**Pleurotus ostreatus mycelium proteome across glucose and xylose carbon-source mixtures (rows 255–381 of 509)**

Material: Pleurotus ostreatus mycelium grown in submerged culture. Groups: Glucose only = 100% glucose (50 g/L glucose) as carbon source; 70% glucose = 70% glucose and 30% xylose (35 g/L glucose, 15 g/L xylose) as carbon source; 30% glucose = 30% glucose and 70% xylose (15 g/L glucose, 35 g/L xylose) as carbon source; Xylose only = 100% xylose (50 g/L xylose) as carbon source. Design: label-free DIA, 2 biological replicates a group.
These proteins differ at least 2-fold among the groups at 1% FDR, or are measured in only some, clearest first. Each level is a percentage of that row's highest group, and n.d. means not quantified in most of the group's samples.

- PLEOSDRAFT_1020527 – Leo1-like protein — Glucose only = 100, 70% glucose = 74, 30% glucose = 66, Xylose only = 38
- PLEOSDRAFT_48724 – Mucoidy inhibitor MuiA family protein — Glucose only = n.d., 70% glucose = n.d., 30% glucose = 30, Xylose only = 100
- PLEOSDRAFT_1037343 – GMC_OxRdtase_N domain-containing protein — Glucose only = 100, 70% glucose = 86, 30% glucose = 44, Xylose only = 40
- PLEOSDRAFT_1066840 – NMO domain-containing protein — Glucose only = 46, 70% glucose = 50, 30% glucose = 53, Xylose only = 100
- PLEOSDRAFT_1067213 – Methyltransf_25 domain-containing protein — Glucose only = 89, 70% glucose = 100, 30% glucose = 77, Xylose only = 40
- PLEOSDRAFT_1092991 – ClpP/crotonase — Glucose only = 43, 70% glucose = 54, 30% glucose = 61, Xylose only = 100
- PLEOSDRAFT_1060354 – GTP-binding protein rhoA — Glucose only = 32, 70% glucose = 38, 30% glucose = 44, Xylose only = 100
- PLEOSDRAFT_1111477 – HABP4_PAI-RBP1 domain-containing protein — Glucose only = 44, 70% glucose = 97, 30% glucose = 85, Xylose only = 100
- PLEOSDRAFT_1112155 – FAD-binding FR-type domain-containing protein — Glucose only = 43, 70% glucose = 35, 30% glucose = 32, Xylose only = 100
- PLEOSDRAFT_1035741 – Phosphoglycerate mutase-like protein — Glucose only = 100, 70% glucose = 98, 30% glucose = 78, Xylose only = 37
- PLEOSDRAFT_1076966 – Alpha-mannosidase — Glucose only = 100, 70% glucose = 79, 30% glucose = 80, Xylose only = 41
- PLEOSDRAFT_60667 – Glycoside hydrolase family 5 protein — Glucose only = 40, 70% glucose = 48, 30% glucose = 45, Xylose only = 100
- PLEOSDRAFT_31133 – M20_dimer domain-containing protein — Glucose only = 100, 70% glucose = 73, 30% glucose = 61, Xylose only = 41
- PLEOSDRAFT_1063969 – Oxidoreductase — Glucose only = 43, 70% glucose = 59, 30% glucose = 49, Xylose only = 100
- PLEOSDRAFT_1088759 – Adenosine kinase — Glucose only = 43, 70% glucose = 50, 30% glucose = 45, Xylose only = 100
- PLEOSDRAFT_1088650 – UBC core domain-containing protein — Glucose only = 42, 70% glucose = 64, 30% glucose = 74, Xylose only = 100
- PLEOSDRAFT_1089909 – Ribosomal_L16 domain-containing protein — Glucose only = 100, 70% glucose = 73, 30% glucose = 58, Xylose only = 40
- PLEOSDRAFT_34805 – Non-ribosomal peptide synthetase — Glucose only = 65, 70% glucose = 85, 30% glucose = 100, Xylose only = 44
- PLEOSDRAFT_1096123 – AB hydrolase-1 domain-containing protein — Glucose only = 53, 70% glucose = 33, 30% glucose = 63, Xylose only = 100
- PLEOSDRAFT_1081187 – Deuterolysin — Glucose only = 56, 70% glucose = 43, 30% glucose = 36, Xylose only = 100
- PLEOSDRAFT_1085758 – Kinase-like protein — Glucose only = 100, 70% glucose = 77, 30% glucose = 92, Xylose only = 38
- PLEOSDRAFT_9827 – YjgF-like protein — Glucose only = 52, 70% glucose = 41, 30% glucose = 46, Xylose only = 100
- PLEOSDRAFT_1113268 – Actin filament-coating protein tropomyosin — Glucose only = 100, 70% glucose = 95, 30% glucose = 58, Xylose only = 38
- PLEOSDRAFT_161137 – C3H1-type domain-containing protein — Glucose only = 78, 70% glucose = 38, 30% glucose = 65, Xylose only = 100
- PLEOSDRAFT_1080027 – Carbohydrate-binding module family 13 protein — Glucose only = 42, 70% glucose = 91, 30% glucose = 100, Xylose only = 43
- PLEOSDRAFT_1076451 – Vacuolar protein sorting-associated protein 41 — Glucose only = 100, 70% glucose = 89, 30% glucose = 83, Xylose only = 42
- PLEOSDRAFT_1066212 – NMO domain-containing protein — Glucose only = 39, 70% glucose = 27, 30% glucose = 55, Xylose only = 100
- PLEOSDRAFT_50685 – Reverse transcriptase domain-containing protein — Glucose only = 45, 70% glucose = 30, 30% glucose = 61, Xylose only = 100
- PLEOSDRAFT_1093037 – MFS domain-containing protein — Glucose only = 100, 70% glucose = 54, 30% glucose = 43, Xylose only = n.d.
- PLEOSDRAFT_1108717 – Secreted protein — Glucose only = 28, 70% glucose = n.d., 30% glucose = n.d., Xylose only = 100
- PLEOSDRAFT_1043990 – Glutaredoxin domain-containing protein — Glucose only = 85, 70% glucose = 100, 30% glucose = 69, Xylose only = 38
- PLEOSDRAFT_1051587 – Ribosomal protein L34e — Glucose only = 100, 70% glucose = 67, 30% glucose = 46, Xylose only = 39
- PLEOSDRAFT_1102622 – GPI anchored protein — Glucose only = 83, 70% glucose = 100, 30% glucose = 58, Xylose only = 34
- PLEOSDRAFT_52152 – E2 ubiquitin-conjugating enzyme — Glucose only = 38, 70% glucose = 70, 30% glucose = 62, Xylose only = 100
- PLEOSDRAFT_1067734 – Macrofage activating glycoprotein — Glucose only = 100, 70% glucose = 89, 30% glucose = 68, Xylose only = 36
- PLEOSDRAFT_172952 – PA14 domain-containing protein — Glucose only = 100, 70% glucose = 91, 30% glucose = 71, Xylose only = 34
- PLEOSDRAFT_1064662 – Glycosyltransferase family 2 protein — Glucose only = 100, 70% glucose = 97, 30% glucose = 78, Xylose only = 28
- PLEOSDRAFT_1091635 – 3-hydroxyisobutyrate dehydrogenase — Glucose only = 48, 70% glucose = 51, 30% glucose = 45, Xylose only = 100
- PLEOSDRAFT_28467 – Amidohydro-rel domain-containing protein — Glucose only = 100, 70% glucose = 80, 30% glucose = 75, Xylose only = 45
- PLEOSDRAFT_1054366 – ARM repeat-containing protein — Glucose only = 29, 70% glucose = 40, 30% glucose = 45, Xylose only = 100
- PLEOSDRAFT_1111004 – Cytochrome P450 — Glucose only = 100, 70% glucose = 37, 30% glucose = 43, Xylose only = 40
- PLEOSDRAFT_1066284 – Mitochondrial carrier — Glucose only = 33, 70% glucose = 37, 30% glucose = 63, Xylose only = 100
- PLEOSDRAFT_1112118 – Integral membrane protein — Glucose only = 95, 70% glucose = 100, 30% glucose = 74, Xylose only = 37
- PLEOSDRAFT_1089566 – Zn(2)-C6 fungal-type domain-containing protein — Glucose only = 71, 70% glucose = 100, 30% glucose = 78, Xylose only = 45
- PLEOSDRAFT_1090849 – Triosephosphate isomerase — Glucose only = 42, 70% glucose = 60, 30% glucose = 63, Xylose only = 100
- PLEOSDRAFT_1064455 – Cytochrome b5 heme-binding domain-containing protein — Glucose only = 100, 70% glucose = 97, 30% glucose = 70, Xylose only = 45
- PLEOSDRAFT_1068280 – Carboxymuconolactone decarboxylase — Glucose only = 48, 70% glucose = 29, 30% glucose = 63, Xylose only = 100
- PLEOSDRAFT_1073760 – Mog1p/PsbP-like protein — Glucose only = 40, 70% glucose = 52, 30% glucose = 57, Xylose only = 100
- PLEOSDRAFT_1049340 – DUF1688-domain-containing protein — Glucose only = 44, 70% glucose = 59, 30% glucose = 62, Xylose only = 100
- PLEOSDRAFT_1034680 – Glycoside hydrolase family 3 protein — Glucose only = 100, 70% glucose = 90, 30% glucose = 54, Xylose only = 45
- PLEOSDRAFT_50760 – Ubiquitin-like modifier HUB1 — Glucose only = 36, 70% glucose = 42, 30% glucose = 49, Xylose only = 100
- PLEOSDRAFT_1065190 – Adenylyl-sulfate kinase — Glucose only = 58, 70% glucose = 46, 30% glucose = 53, Xylose only = 100
- PLEOSDRAFT_1091136 – Acetyl-coenzyme A synthetase — Glucose only = 46, 70% glucose = 52, 30% glucose = 74, Xylose only = 100
- PLEOSDRAFT_1069390 – High mobility group protein I/Y — Glucose only = 70, 70% glucose = 100, 30% glucose = 68, Xylose only = 33
- plyA – Ostreolysin-like protein — Glucose only = 100, 70% glucose = 67, 30% glucose = 58, Xylose only = 38
- PLEOSDRAFT_1053977 – Ribosomal_S17_N domain-containing protein — Glucose only = 100, 70% glucose = 76, 30% glucose = 54, Xylose only = 41
- PLEOSDRAFT_173472 – Glycoside hydrolase family 79 protein — Glucose only = 100, 70% glucose = 88, 30% glucose = 79, Xylose only = 43
- PLEOSDRAFT_1078713 – NAD(P)-bd_dom domain-containing protein — Glucose only = 61, 70% glucose = 32, 30% glucose = 66, Xylose only = 100
- PLEOSDRAFT_26415 – t-SNARE coiled-coil homology domain-containing protein — Glucose only = 30, 70% glucose = 40, 30% glucose = 53, Xylose only = 100
- PLEOSDRAFT_1066752 – Beta-galactosidase — Glucose only = 100, 70% glucose = 85, 30% glucose = 79, Xylose only = 38
- PLEOSDRAFT_1092424 – Amidase — Glucose only = 52, 70% glucose = 40, 30% glucose = 54, Xylose only = 100
- PLEOSDRAFT_19428 – Carboxypeptidase — Glucose only = 100, 70% glucose = 71, 30% glucose = 73, Xylose only = 38
- PLEOSDRAFT_1105627 – DLH domain-containing protein — Glucose only = 100, 70% glucose = 89, 30% glucose = 82, Xylose only = 45
- PLEOSDRAFT_1049799 – NAD(P)-binding protein — Glucose only = 43, 70% glucose = 51, 30% glucose = 70, Xylose only = 100
- PLEOSDRAFT_1057320 – Histone H3 — Glucose only = 100, 70% glucose = 86, 30% glucose = 74, Xylose only = 46
- PLEOSDRAFT_1063808 – S-(hydroxymethyl)glutathione dehydrogenase — Glucose only = 43, 70% glucose = 65, 30% glucose = 100, Xylose only = 84
- PLEOSDRAFT_1037406 – MFS general substrate transporter — Glucose only = 100, 70% glucose = 93, 30% glucose = 64, Xylose only = 38
- PLEOSDRAFT_1114640 – Copper radical oxidase — Glucose only = 98, 70% glucose = 100, 30% glucose = 77, Xylose only = 45
- PLEOSDRAFT_1090748 – Secreted protein — Glucose only = 35, 70% glucose = 59, 30% glucose = 32, Xylose only = 100
- PLEOSDRAFT_157751 – 3-hydroxybutyryl-CoA dehydrogenase — Glucose only = 48, 70% glucose = 61, 30% glucose = 66, Xylose only = 100
- PLEOSDRAFT_34588 – Aldo_ket_red domain-containing protein — Glucose only = 47, 70% glucose = 100, 30% glucose = 82, Xylose only = 82
- PLEOSDRAFT_1068826 – RNA helicase — Glucose only = 100, 70% glucose = 48, 30% glucose = 42, Xylose only = 32
- PLEOSDRAFT_1077820 – 60S ribosomal protein L37a — Glucose only = 100, 70% glucose = 69, 30% glucose = 54, Xylose only = 44
- PLEOSDRAFT_1114088 – Rhodanese domain-containing protein — Glucose only = 100, 70% glucose = 89, 30% glucose = 74, Xylose only = 45
- SDH3 – Cytochrome b subunit of succinate dehydrogenase SDH3 — Glucose only = 42, 70% glucose = 50, 30% glucose = 66, Xylose only = 100
- PLEOSDRAFT_1110500 – Fructose-bisphosphatase — Glucose only = 48, 70% glucose = 68, 30% glucose = 72, Xylose only = 100
- PLEOSDRAFT_1041897 – Similar to — Glucose only = 100, 70% glucose = 58, 30% glucose = 41, Xylose only = 42
- PLEOSDRAFT_1030956 – AA_permease domain-containing protein — Glucose only = 100, 70% glucose = 87, 30% glucose = 60, Xylose only = 46
- PLEOSDRAFT_174969 – But2 domain-containing protein — Glucose only = 100, 70% glucose = 44, 30% glucose = 86, Xylose only = 76
- PLEOSDRAFT_1112562 – RNA-directed RNA polymerase — Glucose only = 64, 70% glucose = 100, 30% glucose = 87, Xylose only = 43
- PLEOSDRAFT_1093287 – Putative NUZM, NADH-ubiquinone oxidoreductase 21.3 kDa subunit — Glucose only = 44, 70% glucose = 71, 30% glucose = 67, Xylose only = 100
- PLEOSDRAFT_1099406 – ADF-H domain-containing protein — Glucose only = 48, 70% glucose = 61, 30% glucose = 90, Xylose only = 100
- PLEOSDRAFT_1092386 – FAS1 domain-containing protein — Glucose only = 47, 70% glucose = 59, 30% glucose = 61, Xylose only = 100
- PLEOSDRAFT_1093612 – FAA_hydrolase domain-containing protein — Glucose only = 48, 70% glucose = 74, 30% glucose = 97, Xylose only = 100
- PLEOSDRAFT_1094158 – Voltage-dependent ion-selective channel — Glucose only = 46, 70% glucose = 64, 30% glucose = 73, Xylose only = 100
- PLEOSDRAFT_1090676 – RRM domain-containing protein — Glucose only = 35, 70% glucose = 41, 30% glucose = 48, Xylose only = 100
- PLEOSDRAFT_1034023 – Aldo_ket_red domain-containing protein — Glucose only = 42, 70% glucose = 64, 30% glucose = 66, Xylose only = 100
- PLEOSDRAFT_1114301 – FAD_binding_3 domain-containing protein — Glucose only = 78, 70% glucose = 100, 30% glucose = 92, Xylose only = 46
- PLEOSDRAFT_1054987 – Short-chain dehydrogenase — Glucose only = 100, 70% glucose = 86, 30% glucose = 76, Xylose only = 47
- PLEOSDRAFT_1093492 – Amidohydro-rel domain-containing protein — Glucose only = 100, 70% glucose = 63, 30% glucose = 62, Xylose only = 48
- PLEOSDRAFT_1069433 – Reverse transcriptase — Glucose only = 100, 70% glucose = 86, 30% glucose = 65, Xylose only = 44
- PLEOSDRAFT_185903 – Erg10, acetyl-CoA C-acetyltransferase — Glucose only = 48, 70% glucose = 56, 30% glucose = 61, Xylose only = 100
- PLEOSDRAFT_1099139 – UBC core domain-containing protein — Glucose only = 33, 70% glucose = 38, 30% glucose = 47, Xylose only = 100
- PLEOSDRAFT_40885 – Thioredoxin domain-containing protein — Glucose only = 46, 70% glucose = 96, 30% glucose = 96, Xylose only = 100
- PLEOSDRAFT_1095962 – Succinate--CoA ligase — Glucose only = 49, 70% glucose = 82, 30% glucose = 90, Xylose only = 100
- PLEOSDRAFT_1059662 – Thioredoxin domain-containing protein — Glucose only = 47, 70% glucose = 45, 30% glucose = 47, Xylose only = 100
- PLEOSDRAFT_1053140 – Aldo_ket_red domain-containing protein — Glucose only = 48, 70% glucose = 77, 30% glucose = 62, Xylose only = 100
- PLEOSDRAFT_1096284 – TauD domain-containing protein — Glucose only = 46, 70% glucose = 78, 30% glucose = 70, Xylose only = 100
- PLEOSDRAFT_1068891 – Carn_acyltransf domain-containing protein — Glucose only = 48, 70% glucose = 59, 30% glucose = 64, Xylose only = 100
- PLEOSDRAFT_1064378 – Glycoside hydrolase family 2 protein — Glucose only = 100, 70% glucose = 64, 30% glucose = 51, Xylose only = 50
- PLEOSDRAFT_50073 – KRR1 small subunit processome component — Glucose only = 82, 70% glucose = 34, 30% glucose = 63, Xylose only = 100
- PLEOSDRAFT_1066640 – Ser-Thr-rich glycosyl-phosphatidyl-inositol-anchored membrane family-domain-containing protein — Glucose only = 100, 70% glucose = 77, 30% glucose = 41, Xylose only = 46
- PLEOSDRAFT_1090145 – SHSP domain-containing protein — Glucose only = 80, 70% glucose = 100, 30% glucose = 65, Xylose only = 42
- PLEOSDRAFT_1092788 – Metalloprotease — Glucose only = 33, 70% glucose = 59, 30% glucose = 71, Xylose only = 100
- PLEOSDRAFT_28718 – Copper radical oxidase — Glucose only = 48, 70% glucose = 48, 30% glucose = 43, Xylose only = 100
- PLEOSDRAFT_53056 – NAD(P)-binding protein — Glucose only = 50, 70% glucose = 38, 30% glucose = 68, Xylose only = 100
- PLEOSDRAFT_42178 – G domain-containing protein — Glucose only = 100, 70% glucose = 81, 30% glucose = 86, Xylose only = 39
- PLEOSDRAFT_1089612 – Uncharacterized protein — Glucose only = 100, 70% glucose = 72, 30% glucose = 52, Xylose only = 47
- PLEOSDRAFT_1111045 – TSPc domain-containing protein — Glucose only = 100, 70% glucose = 76, 30% glucose = 42, Xylose only = 72
- PLEOSDRAFT_1110177 – Glycoside hydrolase family 92 protein — Glucose only = 100, 70% glucose = 84, 30% glucose = 70, Xylose only = 40
- PLEOSDRAFT_1095933 – Protein kinase domain-containing protein — Glucose only = 100, 70% glucose = 65, 30% glucose = 92, Xylose only = 38
- PLEOSDRAFT_1062010 – 60S ribosomal protein L39 — Glucose only = 100, 70% glucose = 60, 30% glucose = 46, Xylose only = 40
- PLEOSDRAFT_163899 – PNPLA domain-containing protein — Glucose only = 43, 70% glucose = 81, 30% glucose = 100, Xylose only = 61
- PLEOSDRAFT_1094871 – MFS domain-containing protein — Glucose only = 39, 70% glucose = 100, 30% glucose = 97, Xylose only = 68
- PLEOSDRAFT_1076863 – SGL domain-containing protein — Glucose only = 47, 70% glucose = 49, 30% glucose = 62, Xylose only = 100
- PLEOSDRAFT_1065637 – Glycoside hydrolase family 31 protein — Glucose only = 100, 70% glucose = 69, 30% glucose = 60, Xylose only = 46
- DyP4 – DyP-type peroxidase — Glucose only = 51, 70% glucose = 100, 30% glucose = 55, Xylose only = 43
- PLEOSDRAFT_1111494 – t-SNARE coiled-coil homology domain-containing protein — Glucose only = 57, 70% glucose = 100, 30% glucose = 74, Xylose only = 46
- PLEOSDRAFT_1052162 – Mitochondrial import receptor subunit tom40 — Glucose only = 48, 70% glucose = 61, 30% glucose = 71, Xylose only = 100
- PLEOSDRAFT_1064990 – Carbamoyl-phosphate synthase (glutamine-hydrolyzing) — Glucose only = 50, 70% glucose = 45, 30% glucose = 53, Xylose only = 100
- PLEOSDRAFT_37178 – Glycoside hydrolase family 55 protein — Glucose only = 40, 70% glucose = n.d., 30% glucose = n.d., Xylose only = 100
- PLEOSDRAFT_1062901 – CN hydrolase domain-containing protein — Glucose only = 49, 70% glucose = 51, 30% glucose = 100, Xylose only = 69
- PLEOSDRAFT_1110514 – HMA domain-containing protein — Glucose only = 38, 70% glucose = 73, 30% glucose = 79, Xylose only = 100
- PLEOSDRAFT_155703 – Membrane-associated proteins in eicosanoid and glutathione metabolism — Glucose only = 44, 70% glucose = 51, 30% glucose = 71, Xylose only = 100
- PLEOSDRAFT_1035257 – Aldedh domain-containing protein — Glucose only = 43, 70% glucose = 35, 30% glucose = 45, Xylose only = 100
- PLEOSDRAFT_1040697 – Glycoside hydrolase family 92 protein — Glucose only = 74, 70% glucose = 79, 30% glucose = 100, Xylose only = 48
- PLEOSDRAFT_1094555 – P-loop containing nucleoside triphosphate hydrolase protein — Glucose only = 100, 70% glucose = 87, 30% glucose = 88, Xylose only = 48